Title: Metabolic enzyme levels in human TIG-3 fibroblasts across immortalization and Myc or RAS transformation (MRM panel, part 1)

TIG-3 is a normal human diploid fibroblast line. Derived lines were made by immortalizing it with telomerase (hTERT) plus SV40 large and small T antigens, which disable p53 and RB and perturb PP2A, and then adding either c-Myc or the constitutively active H-RAS G12V oncogene. Metabolic enzymes were measured by targeted MRM against spiked heavy-labelled recombinant protein standards, so each value is a peptide signal relative to its standard.

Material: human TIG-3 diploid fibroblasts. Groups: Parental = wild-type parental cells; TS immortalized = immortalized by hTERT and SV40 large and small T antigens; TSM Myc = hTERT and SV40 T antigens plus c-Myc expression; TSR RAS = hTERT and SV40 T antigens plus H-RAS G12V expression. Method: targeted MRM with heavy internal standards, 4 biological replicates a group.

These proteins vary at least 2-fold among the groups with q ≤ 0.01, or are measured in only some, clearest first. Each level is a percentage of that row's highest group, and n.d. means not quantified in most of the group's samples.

Ribose-5-phosphate isomerase (RPIA): Parental = 11, TS immortalized = 43, TSM Myc = 100, TSR RAS = 77; Histamine N-methyltransferase (HNMT): Parental = 100, TS immortalized = n.d., TSM Myc = 4, TSR RAS = n.d.; All trans-polyprenyl-diphosphate synthase PDSS1 (PDSS1): Parental = 14, TS immortalized = 97, TSM Myc = 90, TSR RAS = 100; Holocytochrome c-type synthase (HCCS): Parental = 27, TS immortalized = 35, TSM Myc = 87, TSR RAS = 100; Monoglyceride lipase (MGLL): Parental = 100, TS immortalized = 71, TSM Myc = n.d., TSR RAS = 19; Hydroxymethylglutaryl-CoA lyase, mitochondrial (HMGCL): Parental = 100, TS immortalized = 97, TSM Myc = 36, TSR RAS = 54; Ferrochelatase, mitochondrial (FECH): Parental = 100, TS immortalized = 62, TSM Myc = 71, TSR RAS = 41; Hydroxymethylglutaryl-CoA synthase, cytoplasmic (HMGCS1): Parental = 44, TS immortalized = 58, TSM Myc = 59, TSR RAS = 100; Sphingosine kinase 1 (SPHK1): Parental = n.d., TS immortalized = n.d., TSM Myc = 82, TSR RAS = 100.

Ribose-5-phosphate isomerase, which supplies ribose for nucleotide synthesis, is lowest in parental cells and peaks in the Myc line, in line with Myc's known drive on nucleotide metabolism. Sphingosine kinase 1 was not detected in parental or immortalized cells but appears in both oncogene-transformed lines, whereas histamine N-methyltransferase is largely confined to parental fibroblasts. Each derived line is a single engineered population, so some differences may reflect clonal history rather than the oncogene alone.